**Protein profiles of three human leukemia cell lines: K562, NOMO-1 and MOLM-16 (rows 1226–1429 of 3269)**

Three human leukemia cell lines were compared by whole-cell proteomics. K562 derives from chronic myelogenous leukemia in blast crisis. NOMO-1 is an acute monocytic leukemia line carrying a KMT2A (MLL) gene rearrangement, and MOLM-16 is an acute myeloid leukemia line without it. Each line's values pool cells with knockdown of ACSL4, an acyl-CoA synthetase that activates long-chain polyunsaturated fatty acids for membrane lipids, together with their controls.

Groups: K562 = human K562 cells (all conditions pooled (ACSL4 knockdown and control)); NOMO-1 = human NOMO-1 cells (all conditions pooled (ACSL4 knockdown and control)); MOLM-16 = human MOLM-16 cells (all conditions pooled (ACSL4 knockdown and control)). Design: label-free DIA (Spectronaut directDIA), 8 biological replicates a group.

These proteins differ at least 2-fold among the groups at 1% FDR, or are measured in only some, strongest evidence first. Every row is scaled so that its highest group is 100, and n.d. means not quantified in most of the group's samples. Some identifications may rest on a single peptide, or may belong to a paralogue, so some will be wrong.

* OGDH (2-oxoglutarate dehydrogenase complex component E1); K562 = 42, NOMO-1 = 100, MOLM-16 = 41
* TRMT13 (tRNA:m(4)X modification enzyme TRM13 homolog); K562 = 44, NOMO-1 = 30, MOLM-16 = 100
* SNX30 (Sorting nexin-30); K562 = 45, NOMO-1 = 100, MOLM-16 = 29
* NUDT9 (ADP-ribose pyrophosphatase, mitochondrial); K562 = 79, NOMO-1 = 100, MOLM-16 = 31
* SLC66A2 (Solute carrier family 66 member 2); K562 = 25, NOMO-1 = 100, MOLM-16 = 73
* HAUS6 (HAUS augmin-like complex subunit 6); K562 = 90, NOMO-1 = 37, MOLM-16 = 100
* SPAG9 (C-Jun-amino-terminal kinase-interacting protein 4); K562 = 100, NOMO-1 = 91, MOLM-16 = 42
* ARRDC1 (Arrestin domain-containing protein 1); K562 = 35, NOMO-1 = 100, MOLM-16 = 40
* ASL (Argininosuccinate lyase); K562 = 37, NOMO-1 = 46, MOLM-16 = 100
* DIAPH2 (Protein diaphanous homolog 2); K562 = 29, NOMO-1 = 100, MOLM-16 = 22
* DCHS2 (Protocadherin-23); K562 = 33, NOMO-1 = 34, MOLM-16 = 100
* RAB7B (Ras-related protein Rab-7b); K562 = 10, NOMO-1 = 100, MOLM-16 = n.d.
* GPCPD1 (Glycerophosphocholine phosphodiesterase GPCPD1); K562 = 32, NOMO-1 = 100, MOLM-16 = 41
* ACAT2 (Acetyl-CoA acetyltransferase, cytosolic); K562 = 79, NOMO-1 = 100, MOLM-16 = 40
* SLC2A3 (Solute carrier family 2, facilitated glucose transporter member 3); K562 = 100, NOMO-1 = 27, MOLM-16 = 80
* PARVG (Gamma-parvin); K562 = 21, NOMO-1 = 100, MOLM-16 = 72
* ZC3HC1 (Zinc finger C3HC-type protein 1); K562 = 90, NOMO-1 = 37, MOLM-16 = 100
* RAB11B (Ras-related protein Rab-11B); K562 = 36, NOMO-1 = 45, MOLM-16 = 100
* ADK (Adenosine kinase); K562 = 36, NOMO-1 = 100, MOLM-16 = 45
* COMT (Catechol O-methyltransferase); K562 = 100, NOMO-1 = 38, MOLM-16 = 32
* CCDC86 (Coiled-coil domain-containing protein 86); K562 = 100, NOMO-1 = 37, MOLM-16 = 58
* ACOT7 (Cytosolic acyl coenzyme A thioester hydrolase); K562 = 97, NOMO-1 = 41, MOLM-16 = 100
* ACTG1 (Actin, cytoplasmic 2); K562 = 37, NOMO-1 = 100, MOLM-16 = 48
* NCK2 (Cytoplasmic protein NCK2); K562 = 26, NOMO-1 = 100, MOLM-16 = 31
* MMTAG2 (Multiple myeloma tumor-associated protein 2); K562 = 100, NOMO-1 = 56, MOLM-16 = 40
* FAM107B (Protein FAM107B); K562 = 8, NOMO-1 = 100, MOLM-16 = n.d.
* ACAD9 (Complex I assembly factor ACAD9, mitochondrial); K562 = 42, NOMO-1 = 100, MOLM-16 = 54
* APOBEC3C (DNA dC->dU-editing enzyme APOBEC-3C); K562 = 60, NOMO-1 = 25, MOLM-16 = 100
* ZZEF1 (Zinc finger ZZ-type and EF-hand domain-containing protein 1); K562 = 39, NOMO-1 = 80, MOLM-16 = 100
* PFN1 (Profilin-1); K562 = 41, NOMO-1 = 100, MOLM-16 = 76
* MAPK3 (Mitogen-activated protein kinase 3); K562 = 38, NOMO-1 = 100, MOLM-16 = 55
* DUSP23 (Dual specificity protein phosphatase 23); K562 = 40, NOMO-1 = 75, MOLM-16 = 100
* MRI1 (Methylthioribose-1-phosphate isomerase); K562 = 100, NOMO-1 = 39, MOLM-16 = 91
* TMEM175 (Endosomal/lysosomal proton channel TMEM175); K562 = 30, NOMO-1 = 100, MOLM-16 = 19
* NFE2 (Transcription factor NF-E2 45 kDa subunit); K562 = 50, NOMO-1 = 29, MOLM-16 = 100
* BLTP3A (Bridge-like lipid transfer protein family member 3A); K562 = 100, NOMO-1 = 49, MOLM-16 = 36
* B3GALT6 (Beta-1,3-galactosyltransferase 6); K562 = 39, NOMO-1 = 36, MOLM-16 = 100
* RIC8A (Chaperone Ric-8A); K562 = 100, NOMO-1 = 45, MOLM-16 = 46
* WDR1 (WD repeat-containing protein 1); K562 = 43, NOMO-1 = 100, MOLM-16 = 53
* CCM2 (Cerebral cavernous malformations 2 protein); K562 = 34, NOMO-1 = 24, MOLM-16 = 100
* SLC25A4 (ADP/ATP translocase 1); K562 = 100, NOMO-1 = 85, MOLM-16 = 35
* ISOC1 (Isochorismatase domain-containing protein 1); K562 = 100, NOMO-1 = 37, MOLM-16 = 58
* SURF6 (Surfeit locus protein 6); K562 = 100, NOMO-1 = 47, MOLM-16 = 27
* PLEKHM2 (Pleckstrin homology domain-containing family M member 2); K562 = 53, NOMO-1 = 24, MOLM-16 = 100
* AAK1 (AP2-associated protein kinase 1); K562 = 45, NOMO-1 = 100, MOLM-16 = 40
* SLC7A6 (Y+L amino acid transporter 2); K562 = 100, NOMO-1 = 58, MOLM-16 = 21
* NOTCH1 (Neurogenic locus notch homolog protein 1); K562 = 23, NOMO-1 = 100, MOLM-16 = 22
* SNUPN (Snurportin-1); K562 = 40, NOMO-1 = 36, MOLM-16 = 100
* ACOT4 (Peroxisomal succinyl-coenzyme A thioesterase); K562 = n.d., NOMO-1 = 100, MOLM-16 = 21
* HEPH (Hephaestin); K562 = 100, NOMO-1 = n.d., MOLM-16 = 26
* SLC44A2 (Choline transporter-like protein 2); K562 = 10, NOMO-1 = n.d., MOLM-16 = 100
* TCIRG1 (V-type proton ATPase 116 kDa subunit a 3); K562 = 25, NOMO-1 = 100, MOLM-16 = 17
* AGPAT5 (1-acyl-sn-glycerol-3-phosphate acyltransferase epsilon); K562 = 52, NOMO-1 = 38, MOLM-16 = 100
* FLVCR1 (Choline/ethanolamine transporter FLVCR1); K562 = 100, NOMO-1 = 98, MOLM-16 = 34
* MYDGF (Myeloid-derived growth factor); K562 = 37, NOMO-1 = 100, MOLM-16 = 78
* CLEC2B (C-type lectin domain family 2 member B); K562 = 15, NOMO-1 = 100, MOLM-16 = 14
* IQGAP1 (Ras GTPase-activating-like protein IQGAP1); K562 = 66, NOMO-1 = 46, MOLM-16 = 100
* GLTP (Glycolipid transfer protein); K562 = 25, NOMO-1 = 55, MOLM-16 = 100
* EPS15L1 (Epidermal growth factor receptor substrate 15-like 1); K562 = 36, NOMO-1 = 41, MOLM-16 = 100
* PLTP (Phospholipid transfer protein); K562 = 7, NOMO-1 = n.d., MOLM-16 = 100
* TOR2A (Torsin-2A); K562 = 44, NOMO-1 = 100, MOLM-16 = 35
* DCXR (L-xylulose reductase); K562 = 64, NOMO-1 = 100, MOLM-16 = 41
* DENND4B (DENN domain-containing protein 4B); K562 = 38, NOMO-1 = 79, MOLM-16 = 100
* CCNF (Cyclin-F); K562 = 94, NOMO-1 = 100, MOLM-16 = 14
* PVR (Poliovirus receptor); K562 = 83, NOMO-1 = 20, MOLM-16 = 100
* NPL (N-acetylneuraminate lyase); K562 = 100, NOMO-1 = 10, MOLM-16 = 29
* ST7 (Suppressor of tumorigenicity 7 protein); K562 = 91, NOMO-1 = 16, MOLM-16 = 100
* COG5 (Conserved oligomeric Golgi complex subunit 5); K562 = 59, NOMO-1 = 41, MOLM-16 = 100
* BRI3BP (BRI3-binding protein); K562 = 31, NOMO-1 = 100, MOLM-16 = 67
* SNX1 (Sorting nexin-1); K562 = 59, NOMO-1 = 37, MOLM-16 = 100
* IMPA2 (Inositol monophosphatase 2); K562 = n.d., NOMO-1 = 100, MOLM-16 = 6
* SLC20A1 (Sodium-dependent phosphate transporter 1); K562 = 56, NOMO-1 = 100, MOLM-16 = 18
* DNTTIP1 (Deoxynucleotidyltransferase terminal-interacting protein 1); K562 = 32, NOMO-1 = 100, MOLM-16 = 77
* PDIA4 (Protein disulfide-isomerase A4); K562 = 64, NOMO-1 = 46, MOLM-16 = 100
* KIF15 (Kinesin-like protein KIF15); K562 = 44, NOMO-1 = 100, MOLM-16 = 46
* AXL (Tyrosine-protein kinase receptor UFO); K562 = 14, NOMO-1 = n.d., MOLM-16 = 100
* PAK2 (Serine/threonine-protein kinase PAK 2); K562 = 43, NOMO-1 = 100, MOLM-16 = 62
* RALA (Ras-related protein Ral-A); K562 = 100, NOMO-1 = 97, MOLM-16 = 37
* AARS2 (Alanine--tRNA ligase, mitochondrial); K562 = 100, NOMO-1 = 42, MOLM-16 = 77
* LRRFIP1 (Leucine-rich repeat flightless-interacting protein 1); K562 = 38, NOMO-1 = 100, MOLM-16 = 33
* HPS3 (BLOC-2 complex member HPS3); K562 = 35, NOMO-1 = 100, MOLM-16 = 53
* HDAC6 (Protein deacetylase HDAC6); K562 = 46, NOMO-1 = 36, MOLM-16 = 100
* ABL2 (Tyrosine-protein kinase ABL2); K562 = 100, NOMO-1 = 39, MOLM-16 = 43
* LDLR (Low-density lipoprotein receptor); K562 = 28, NOMO-1 = 100, MOLM-16 = 61
* CMPK1 (UMP-CMP kinase); K562 = 81, NOMO-1 = 40, MOLM-16 = 100
* CENPU (Centromere protein U); K562 = 100, NOMO-1 = 86, MOLM-16 = 35
* HLCS (Biotin--protein ligase); K562 = 48, NOMO-1 = 31, MOLM-16 = 100
* GABARAP (Gamma-aminobutyric acid receptor-associated protein); K562 = 32, NOMO-1 = 100, MOLM-16 = 45
* AGPAT1 (1-acyl-sn-glycerol-3-phosphate acyltransferase alpha); K562 = 100, NOMO-1 = 34, MOLM-16 = 29
* ORC4 (Origin recognition complex subunit 4); K562 = 100, NOMO-1 = 43, MOLM-16 = 80
* HDDC2 (5'-deoxynucleotidase HDDC2); K562 = 100, NOMO-1 = 46, MOLM-16 = 35
* PLIN3 (Perilipin-3); K562 = 37, NOMO-1 = 46, MOLM-16 = 100
* KPNA2 (Importin subunit alpha-1); K562 = 100, NOMO-1 = 41, MOLM-16 = 49
* NOSTRIN (Nostrin); K562 = 100, NOMO-1 = n.d., MOLM-16 = 22
* TSPO (Translocator protein); K562 = 40, NOMO-1 = 100, MOLM-16 = 21
* ABI1 (Abl interactor 1); K562 = 72, NOMO-1 = 35, MOLM-16 = 100
* CCDC137 (Coiled-coil domain-containing protein 137); K562 = 100, NOMO-1 = 32, MOLM-16 = 66
* ITGA4 (Integrin alpha-4); K562 = 17, NOMO-1 = 100, MOLM-16 = 85
* IMPDH1 (Inosine-5'-monophosphate dehydrogenase 1); K562 = 66, NOMO-1 = 44, MOLM-16 = 100
* CTSA (Lysosomal protective protein); K562 = 25, NOMO-1 = 59, MOLM-16 = 100
* FAM98C (Protein FAM98C); K562 = 39, NOMO-1 = 27, MOLM-16 = 100
* CTBS (Di-N-acetylchitobiase); K562 = 28, NOMO-1 = 100, MOLM-16 = 92
* PARP9 (Protein mono-ADP-ribosyltransferase PARP9); K562 = 13, NOMO-1 = 56, MOLM-16 = 100
* CKAP2 (Cytoskeleton-associated protein 2); K562 = 40, NOMO-1 = 100, MOLM-16 = 60
* DLX1/DLX6 (Homeobox protein DLX-1); K562 = n.d., NOMO-1 = 100, MOLM-16 = 22
* SESN2 (Sestrin-2); K562 = 100, NOMO-1 = 34, MOLM-16 = 17
* PGLS (6-phosphogluconolactonase); K562 = 32, NOMO-1 = 55, MOLM-16 = 100
* FAM83D (Protein FAM83D); K562 = 100, NOMO-1 = 39, MOLM-16 = 84
* PIP4K2C (Phosphatidylinositol 5-phosphate 4-kinase type-2 gamma); K562 = 100, NOMO-1 = 44, MOLM-16 = 45
* UBLCP1 (Ubiquitin-like domain-containing CTD phosphatase 1); K562 = 100, NOMO-1 = 82, MOLM-16 = 42
* TM9SF2 (Transmembrane 9 superfamily member 2); K562 = 39, NOMO-1 = 100, MOLM-16 = 46
* PRKAG1 (5'-AMP-activated protein kinase subunit gamma-1); K562 = 85, NOMO-1 = 40, MOLM-16 = 100
* POGLUT1 (Protein O-glucosyltransferase 1); K562 = 39, NOMO-1 = 100, MOLM-16 = 72
* PAK1 (Serine/threonine-protein kinase PAK 1); K562 = 35, NOMO-1 = 100, MOLM-16 = 30
* TP53I3 (Quinone oxidoreductase PIG3); K562 = 24, NOMO-1 = n.d., MOLM-16 = 100
* DUT (Deoxyuridine 5'-triphosphate nucleotidohydrolase, mitochondrial); K562 = 100, NOMO-1 = 40, MOLM-16 = 69
* FBXO4 (F-box only protein 4); K562 = 34, NOMO-1 = 100, MOLM-16 = 93
* DDB2 (DNA damage-binding protein 2); K562 = 23, NOMO-1 = 100, MOLM-16 = 39
* XPC (DNA repair protein complementing XP-C cells); K562 = 100, NOMO-1 = 35, MOLM-16 = 42
* ACP6 (Lysophosphatidic acid phosphatase type 6); K562 = 19, NOMO-1 = 61, MOLM-16 = 100
* AGPS (Alkyldihydroxyacetonephosphate synthase, peroxisomal); K562 = 43, NOMO-1 = 90, MOLM-16 = 100
* STXBP3 (Syntaxin-binding protein 3); K562 = 42, NOMO-1 = 71, MOLM-16 = 100
* UBE4B (Ubiquitin conjugation factor E4 B); K562 = 100, NOMO-1 = 43, MOLM-16 = 99
* PTPRJ (Receptor-type tyrosine-protein phosphatase eta); K562 = 18, NOMO-1 = 100, MOLM-16 = 20
* TACC3 (Transforming acidic coiled-coil-containing protein 3); K562 = 100, NOMO-1 = 97, MOLM-16 = 35
* GAMT (Guanidinoacetate N-methyltransferase); K562 = 100, NOMO-1 = 95, MOLM-16 = 10
* PARP4 (Protein mono-ADP-ribosyltransferase PARP4); K562 = 37, NOMO-1 = 100, MOLM-16 = 85
* USP33 (Ubiquitin carboxyl-terminal hydrolase 33); K562 = 36, NOMO-1 = 46, MOLM-16 = 100
* LTA4H (Leukotriene A-4 hydrolase); K562 = 45, NOMO-1 = 83, MOLM-16 = 100
* VPS13A (Intermembrane lipid transfer protein VPS13A); K562 = 40, NOMO-1 = 57, MOLM-16 = 100
* DNAJB4 (DnaJ homolog subfamily B member 4); K562 = 100, NOMO-1 = 41, MOLM-16 = 53
* GIPC1 (PDZ domain-containing protein GIPC1); K562 = 100, NOMO-1 = 37, MOLM-16 = 90
* TRMT6 (tRNA (adenine(58)-N(1))-methyltransferase non-catalytic subunit TRM6); K562 = 70, NOMO-1 = 44, MOLM-16 = 100
* PGP (Glycerol-3-phosphate phosphatase); K562 = 100, NOMO-1 = 93, MOLM-16 = 40
* PCM1 (Pericentriolar material 1 protein); K562 = 76, NOMO-1 = 44, MOLM-16 = 100
* WDCP (WD repeat and coiled-coil-containing protein); K562 = 100, NOMO-1 = 34, MOLM-16 = 34
* NUB1 (NEDD8 ultimate buster 1); K562 = 52, NOMO-1 = 41, MOLM-16 = 100
* SEPTIN6 (Septin-6); K562 = 44, NOMO-1 = 55, MOLM-16 = 100
* RALGAPA2 (Ral GTPase-activating protein subunit alpha-2); K562 = 37, NOMO-1 = 100, MOLM-16 = 35
* ABRACL (Costars family protein ABRACL); K562 = 21, NOMO-1 = 100, MOLM-16 = 67
* BRCA2 (Breast cancer type 2 susceptibility protein); K562 = 35, NOMO-1 = 100, MOLM-16 = 48
* TATDN3 (Deoxyribonuclease TATDN3); K562 = 100, NOMO-1 = 53, MOLM-16 = 25
* PODXL (Podocalyxin); K562 = 100, NOMO-1 = 28, MOLM-16 = 47
* CALCOCO1 (Calcium-binding and coiled-coil domain-containing protein 1); K562 = 82, NOMO-1 = 36, MOLM-16 = 100
* SLC4A2 (Anion exchange protein 2); K562 = 100, NOMO-1 = 30, MOLM-16 = 32
* SPTAN1 (Spectrin alpha chain, non-erythrocytic 1); K562 = 51, NOMO-1 = 100, MOLM-16 = 41
* TOP3B (DNA topoisomerase 3-beta-1); K562 = 100, NOMO-1 = 42, MOLM-16 = 49
* PSPC1 (Paraspeckle component 1); K562 = 42, NOMO-1 = 100, MOLM-16 = 75
* VAMP7 (Vesicle-associated membrane protein 7); K562 = 100, NOMO-1 = 50, MOLM-16 = 44
* ANGPTL6 (Angiopoietin-related protein 6); K562 = 8, NOMO-1 = n.d., MOLM-16 = 100
* TREMBL:Q1RMK2 ((Bos taurus) IGHM protein); K562 = 31, NOMO-1 = 100, MOLM-16 = 51
* CUL2 (Cullin-2); K562 = 62, NOMO-1 = 38, MOLM-16 = 100
* GALNT5 (Polypeptide N-acetylgalactosaminyltransferase 5); K562 = 100, NOMO-1 = n.d., MOLM-16 = 16
* IQGAP2 (Ras GTPase-activating-like protein IQGAP2); K562 = 100, NOMO-1 = 40, MOLM-16 = 61
* ENSEMBL:ENSBTAP00000018229 (taurus) 54 kDa protein); K562 = 31, NOMO-1 = 100, MOLM-16 = 36
* CEBPG (CCAAT/enhancer-binding protein gamma); K562 = 31, NOMO-1 = 100, MOLM-16 = 44
* NPM1 (Nucleophosmin); K562 = 100, NOMO-1 = 48, MOLM-16 = 30
* PPP6R1 (Serine/threonine-protein phosphatase 6 regulatory subunit 1); K562 = 42, NOMO-1 = 46, MOLM-16 = 100
* SCLY (Selenocysteine lyase); K562 = 54, NOMO-1 = 43, MOLM-16 = 100
* YRDC (Threonylcarbamoyl-AMP synthase); K562 = 100, NOMO-1 = 41, MOLM-16 = 49
* SRR (Serine racemase); K562 = 60, NOMO-1 = 34, MOLM-16 = 100
* EIF6 (Eukaryotic translation initiation factor 6); K562 = 100, NOMO-1 = 34, MOLM-16 = 67
* TRIM11 (E3 ubiquitin-protein ligase TRIM11); K562 = 100, NOMO-1 = 33, MOLM-16 = 32
* RTF2 (Replication termination factor 2); K562 = 40, NOMO-1 = 100, MOLM-16 = 96
* TUSC2 (Tumor suppressor candidate 2); K562 = 33, NOMO-1 = 100, MOLM-16 = 66
* GNPNAT1 (Glucosamine 6-phosphate N-acetyltransferase); K562 = 37, NOMO-1 = 31, MOLM-16 = 100
* COPG1 (Coatomer subunit gamma-1); K562 = 54, NOMO-1 = 100, MOLM-16 = 48
* NMNAT3 (Nicotinamide/nicotinic acid mononucleotide adenylyltransferase 3); K562 = n.d., NOMO-1 = 20, MOLM-16 = 100
* SNX27 (Sorting nexin-27); K562 = 52, NOMO-1 = 100, MOLM-16 = 45
* SLC12A4 (Solute carrier family 12 member 4); K562 = 39, NOMO-1 = 100, MOLM-16 = 33
* PDHA1 (Pyruvate dehydrogenase E1 component subunit alpha, somatic form, mitochondrial); K562 = 44, NOMO-1 = 100, MOLM-16 = 92
* CHMP1B (Charged multivesicular body protein 1b); K562 = 75, NOMO-1 = 100, MOLM-16 = 35
* STUB1 (E3 ubiquitin-protein ligase CHIP); K562 = 100, NOMO-1 = 50, MOLM-16 = 35
* CCNY (Cyclin-Y); K562 = 70, NOMO-1 = 25, MOLM-16 = 100
* CRBN (Protein cereblon); K562 = 31, NOMO-1 = 39, MOLM-16 = 100
* PABPC4 (Polyadenylate-binding protein 4); K562 = 100, NOMO-1 = 49, MOLM-16 = 91
* AHCY (Adenosylhomocysteinase); K562 = 100, NOMO-1 = 49, MOLM-16 = 90
* HS1BP3 (HCLS1-binding protein 3); K562 = 58, NOMO-1 = 100, MOLM-16 = 40
* TEX30 (Testis-expressed protein 30); K562 = 81, NOMO-1 = 100, MOLM-16 = 34
* TMEM39A (Transmembrane protein 39A); K562 = 19, NOMO-1 = 100, MOLM-16 = 58
* TBC1D22A (TBC1 domain family member 22A); K562 = 44, NOMO-1 = 96, MOLM-16 = 100
* SEL1L (Protein sel-1 homolog 1); K562 = 44, NOMO-1 = 100, MOLM-16 = 83
* TAOK3 (Serine/threonine-protein kinase TAO3); K562 = 45, NOMO-1 = 100, MOLM-16 = 78
* MICALL2 (MICAL-like protein 2); K562 = 25, NOMO-1 = 25, MOLM-16 = 100
* TXNRD1 (Thioredoxin reductase 1, cytoplasmic); K562 = 44, NOMO-1 = 100, MOLM-16 = 48
* SLC29A1 (Equilibrative nucleoside transporter 1); K562 = 100, NOMO-1 = 64, MOLM-16 = 40
* SUGT1 (Protein SGT1 homolog); K562 = 50, NOMO-1 = 100, MOLM-16 = 47
* FMNL1 (Formin-like protein 1); K562 = 38, NOMO-1 = 100, MOLM-16 = 80
* CDC27 (Cell division cycle protein 27 homolog); K562 = 100, NOMO-1 = 44, MOLM-16 = 91
* GAS7 (Growth arrest-specific protein 7); K562 = n.d., NOMO-1 = 100, MOLM-16 = 21
* PPP1R18 (Phostensin); K562 = 100, NOMO-1 = 88, MOLM-16 = 34
* TBCD (Tubulin-specific chaperone D); K562 = 100, NOMO-1 = 45, MOLM-16 = 61
* VDAC1 (Non-selective voltage-gated ion channel VDAC1); K562 = 100, NOMO-1 = 80, MOLM-16 = 43
* AFF4 (AF4/FMR2 family member 4); K562 = 100, NOMO-1 = 31, MOLM-16 = 51
* IRF2BP2 (Interferon regulatory factor 2-binding protein 2); K562 = 31, NOMO-1 = 100, MOLM-16 = 39
* MTG1 (Mitochondrial ribosome-associated GTPase 1); K562 = 35, NOMO-1 = 100, MOLM-16 = 93
* TRIM14 (Tripartite motif-containing protein 14); K562 = 15, NOMO-1 = 100, MOLM-16 = n.d.
* RPS6KA1 (Ribosomal protein S6 kinase alpha-1); K562 = 44, NOMO-1 = 100, MOLM-16 = 49
* TPST1 (Protein-tyrosine sulfotransferase 1); K562 = n.d., NOMO-1 = 100, MOLM-16 = 19
* GTPBP2 (GTP-binding protein 2); K562 = 100, NOMO-1 = 26, MOLM-16 = 51
* PPP2R5E (Serine/threonine-protein phosphatase 2A 56 kDa regulatory subunit epsilon isoform); K562 = 44, NOMO-1 = 98, MOLM-16 = 100
* SELENOT (Thioredoxin reductase-like selenoprotein T); K562 = 22, NOMO-1 = 100, MOLM-16 = 82
* PPM1H (Protein phosphatase 1H); K562 = 34, NOMO-1 = 34, MOLM-16 = 100
* MTCH1 (Mitochondrial carrier homolog 1); K562 = 100, NOMO-1 = 39, MOLM-16 = 36